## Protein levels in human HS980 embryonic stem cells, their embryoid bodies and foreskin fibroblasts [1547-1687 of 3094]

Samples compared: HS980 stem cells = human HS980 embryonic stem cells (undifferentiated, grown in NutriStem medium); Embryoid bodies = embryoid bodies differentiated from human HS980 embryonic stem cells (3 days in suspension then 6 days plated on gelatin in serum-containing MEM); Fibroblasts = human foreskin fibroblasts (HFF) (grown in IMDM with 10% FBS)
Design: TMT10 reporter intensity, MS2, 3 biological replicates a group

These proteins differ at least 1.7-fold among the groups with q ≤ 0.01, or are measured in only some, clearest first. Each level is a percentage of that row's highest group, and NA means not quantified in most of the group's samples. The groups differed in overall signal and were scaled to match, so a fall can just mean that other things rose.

Gene	Accession	Protein	HS980 stem cells	Embryoid bodies	Fibroblasts
SCFD2	Q8WU76	Sec1 family domain-containing protein 2	44	47	100
TRIM28	Q13263	Transcription intermediary factor 1-beta	100	81	47
CKB	P12277	Creatine kinase B-type	100	70	46
GABRA3	P34903	Gamma-aminobutyric acid receptor subunit alpha-3	100	46	40
TRAM1	Q15629	Translocating chain-associated membrane protein 1	47	63	100
SLC20A2	Q08357	Sodium-dependent phosphate transporter 2	47	100	68
ADAM15	Q13444	Disintegrin and metalloproteinase domain-containing protein 15	44	40	100
ZBTB33	Q86T24	Transcriptional regulator Kaiso	90	100	39
TRPV2	Q9Y5S1	Transient receptor potential cation channel subfamily V member 2	45	82	100
CBLB	Q13191	E3 ubiquitin-protein ligase CBL-B	43	100	46
IGFBP2	P18065	Insulin-like growth factor-binding protein 2	48	100	52
CDC6	Q99741	Cell division control protein 6 homolog	100	45	45
HLA-C	P10321	HLA class I histocompatibility antigen, C alpha chain	100	43	97
CLMP	Q9H6B4	CXADR-like membrane protein	39	57	100
FAM114A2	Q9NRY5	Protein FAM114A2	47	65	100
H2AX	P16104	Histone H2AX	84	100	48
FZD6	O60353	Frizzled-6	43	100	99
HAT1	O14929	Histone acetyltransferase type B catalytic subunit	100	93	48
RAB20	Q9NX57	Ras-related protein Rab-20	82	100	47
ARMCX2	Q7L311	Armadillo repeat-containing X-linked protein 2	100	51	48
ARAP3	Q8WWN8	Arf-GAP with Rho-GAP domain, ANK repeat and PH domain-containing protein 3	100	47	54
RPS6KA5	O75582	Ribosomal protein S6 kinase alpha-5	45	100	48
ADAMTS12	P58397	A disintegrin and metalloproteinase with thrombospondin motifs 12	39	69	100
RAB7A	P51149	Ras-related protein Rab-7a	48	60	100
SAR1B	Q9Y6B6	Small COPII coat GTPase SAR1B	52	48	100
MVB12A	Q96EY5	Multivesicular body subunit 12A	48	79	100
SSH1	Q8WYL5	Protein phosphatase Slingshot homolog 1	47	77	100
GJA1	P17302	Gap junction alpha-1 protein	100	49	48
BCAT1	P54687	Branched-chain-amino-acid aminotransferase, cytosolic	100	48	63
PHLDB2	Q86SQ0	Pleckstrin homology-like domain family B member 2	48	83	100
OCIAD2	Q56VL3	OCIA domain-containing protein 2	100	56	48
TMEM47	Q9BQJ4	Transmembrane protein 47	51	41	100
COMMD8	Q9NX08	COMM domain-containing protein 8	41	58	100
TBC1D23	Q9NUY8	TBC1 domain family member 23	56	48	100
ENPP2	Q13822	Autotaxin	38	44	100
BST2	Q10589	Bone marrow stromal antigen 2	100	49	41
FHIP1A	Q05DH4	FHF complex subunit HOOK-interacting protein 1A	100	78	44
TMCO3	Q6UWJ1	Transmembrane and coiled-coil domain-containing protein 3	41	65	100
CUTC	Q9NTM9	Copper homeostasis protein cutC homolog	100	78	46
ERMP1	Q7Z2K6	Endoplasmic reticulum metallopeptidase 1	57	100	48
SMTNL2	Q2TAL5	Smoothelin-like protein 2	44	92	100
LUC7L	Q9NQ29	Putative RNA-binding protein Luc7-like 1	100	84	48
LIMS1	P48059	LIM and senescent cell antigen-like-containing domain protein 1	39	55	100
DTL	Q9NZJ0	Denticleless protein homolog	100	49	49
MROH1	Q8NDA8	Maestro heat-like repeat-containing protein family member 1	47	100	96
PLBD1	Q6P4A8	Phospholipase B-like 1	75	100	48
WWC3	Q9ULE0	Protein WWC3	49	100	52
TDG	Q13569	G/T mismatch-specific thymine DNA glycosylase	70	100	40
HMGA1	P17096	High mobility group protein HMG-I/HMG-Y	100	81	46
RAB5C	P51148	Ras-related protein Rab-5C	48	63	100
RPA3	P35244	Replication protein A 14 kDa subunit	92	100	48
LAMB2	P55268	Laminin subunit beta-2	100	47	65
ARPC3	O15145	Actin-related protein 2/3 complex subunit 3	48	61	100
PRODH	O43272	Proline dehydrogenase 1, mitochondrial	100	90	49
AFDN	P55196	Afadin	74	100	48
PRKCQ	Q04759	Protein kinase C theta type	100	63	36
UPP1	Q16831	Uridine phosphorylase 1	74	100	48
CCDC180	Q9P1Z9	Coiled-coil domain-containing protein 180	41	30	100
SEPTIN11	Q9NVA2	Septin-11	47	69	100
SDK1	Q7Z5N4	Protein sidekick-1	46	100	55
HYI	Q5T013	Putative hydroxypyruvate isomerase	36	67	100
PLPP6	Q8IY26	Polyisoprenoid diphosphate/phosphate phosphohydrolase PLPP6	61	100	39
NPR2	P20594	Atrial natriuretic peptide receptor 2	47	38	100
EPHB2	P29323	Ephrin type-B receptor 2	57	44	100
PHYHD1	Q5SRE7	Phytanoyl-CoA dioxygenase domain-containing protein 1	37	100	81
ATP5MJ	P56378	ATP synthase F(0) complex subunit j, mitochondrial	100	80	39
RDH10	Q8IZV5	Retinol dehydrogenase 10	38	100	87
SCARF2	Q96GP6	Scavenger receptor class F member 2	41	55	100
THYN1	Q9P016	Thymocyte nuclear protein 1	100	93	49
ACSL4	O60488	Long-chain-fatty-acid--CoA ligase 4	100	48	69
DLGAP5	Q15398	Disks large-associated protein 5	100	50	49
NMI	Q13287	N-myc-interactor	45	60	100
PPP1R1A	Q13522	Protein phosphatase 1 regulatory subunit 1A	37	30	100
KIAA1755	Q5JYT7	Uncharacterized protein KIAA1755	52	43	100
H1-5	P16401	Histone H1.5	83	100	49
TUBA4A	P68366	Tubulin alpha-4A chain	77	48	100
MYEF2	Q9P2K5	Myelin expression factor 2	100	87	49
ZBTB10	Q96DT7	Zinc finger and BTB domain-containing protein 10	57	100	49
ZNF148	Q9UQR1	Zinc finger protein 148	46	70	100
TBC1D9	Q6ZT07	TBC1 domain family member 9	35	80	100
NUMBL	Q9Y6R0	Numb-like protein	64	45	100
H4C1	P62805	Histone H4	87	100	47
VWA5A	O00534	von Willebrand factor A domain-containing protein 5A	63	100	48
LPL	P06858	Lipoprotein lipase	19	100	24
RCN1	Q15293	Reticulocalbin-1	47	67	100
TNFRSF1A	P19438	Tumor necrosis factor receptor superfamily member 1A	40	63	100
NFATC2IP	Q8NCF5	NFATC2-interacting protein	100	74	43
CTNNA1	P35221	Catenin alpha-1	56	100	49
NAB2	Q15742	NGFI-A-binding protein 2	49	49	100
RPL22L1	Q6P5R6	Ribosomal protein eL22-like	100	45	86
ACTN1	P12814	Alpha-actinin-1	48	67	100
CDKN1C	P49918	Cyclin-dependent kinase inhibitor 1C	38	100	45
PPP3CB	P16298	Serine/threonine-protein phosphatase 2B catalytic subunit beta isoform	52	48	100
UFL1	O94874	E3 UFM1-protein ligase 1	48	75	100
CDH6	P55285	Cadherin-6	39	57	100
ASAH1	Q13510	Acid ceramidase	48	100	77
PAMR1	Q6UXH9	Inactive serine protease PAMR1	39	39	100
PEG3	Q9GZU2	Paternally-expressed gene 3 protein	56	100	46
FAM83D	Q9H4H8	Protein FAM83D	100	49	47
PDGFRB	P09619	Platelet-derived growth factor receptor beta	53	49	100
SUMF2	Q8NBJ7	Inactive C-alpha-formylglycine-generating enzyme 2	49	64	100
H3-7	Q5TEC6	Histone H3-7	40	100	87
FLRT3	Q9NZU0	Leucine-rich repeat transmembrane protein FLRT3	40	100	46
CLCC1	Q96S66	Chloride channel CLIC-like protein 1	48	60	100
PAICS	P22234	Bifunctional phosphoribosylaminoimidazole carboxylase/phosphoribosylaminoimidazole succinocarboxamide synthetase	100	68	49
VPS52	Q8N1B4	Vacuolar protein sorting-associated protein 52 homolog	48	64	100
PURB	Q96QR8	Transcriptional regulator protein Pur-beta	47	51	100
TAPBP	O15533	Tapasin	40	50	100
PON2	Q15165	Serum paraoxonase/arylesterase 2	48	68	100
ANP32A	P39687	Acidic leucine-rich nuclear phosphoprotein 32 family member A	64	100	41
SMARCD1	Q96GM5	SWI/SNF-related matrix-associated actin-dependent regulator of chromatin subfamily D member 1	100	93	49
CDO1	Q16878	Cysteine dioxygenase type 1	52	44	100
GSDME	O60443	Gasdermin-E	49	100	94
DNAAF2	Q9NVR5	Protein kintoun	100	66	48
OXCT1	P55809	Succinyl-CoA:3-ketoacid coenzyme A transferase 1, mitochondrial	59	48	100
RBM4	Q9BWF3	RNA-binding protein 4	100	83	49
SLC27A1	Q6PCB7	Long-chain fatty acid transport protein 1	40	60	100
NFKB2	Q00653	Nuclear factor NF-kappa-B p100 subunit	49	100	86
SNX18	Q96RF0	Sorting nexin-18	48	61	100
CPZ	Q66K79	Carboxypeptidase Z	46	100	57
EEF2K	O00418	Eukaryotic elongation factor 2 kinase	49	52	100
MYL6	P60660	Myosin light polypeptide 6	49	76	100
KNSTRN	Q9Y448	Small kinetochore-associated protein	100	46	58
EFCAB7	A8K855	EF-hand calcium-binding domain-containing protein 7	39	100	44
GPX7	Q96SL4	Glutathione peroxidase 7	47	45	100
PCDHGA12	O60330	Protocadherin gamma-A12	31	37	100
TMEM43	Q9BTV4	Transmembrane protein 43	50	54	100
ARHGEF40	Q8TER5	Rho guanine nucleotide exchange factor 40	49	38	100
DYM	Q7RTS9	Dymeclin	49	61	100
LIMS3	A0A0J9YXC7	LIM and senescent cell antigen-like-containing domain protein	43	56	100
ADGRE5	P48960	Adhesion G protein-coupled receptor E5	45	62	100
AGTRAP	Q6RW13	Type-1 angiotensin II receptor-associated protein	48	67	100
RAB3IL1	Q8TBN0	Guanine nucleotide exchange factor for Rab-3A	46	100	80
JAK1	P23458	Tyrosine-protein kinase JAK1	50	51	100
ORC4	O43929	Origin recognition complex subunit 4	100	82	49
TBC1D10B	Q4KMP7	TBC1 domain family member 10B	48	69	100
LTV1	Q96GA3	Protein LTV1 homolog	100	48	68
ZFAND5	O76080	AN1-type zinc finger protein 5	100	76	49
STK25	O00506	Serine/threonine-protein kinase 25	48	44	100
FANCD2	Q9BXW9	Fanconi anemia group D2 protein	100	69	49
FDXR	P22570	NADPH:adrenodoxin oxidoreductase, mitochondrial	50	54	100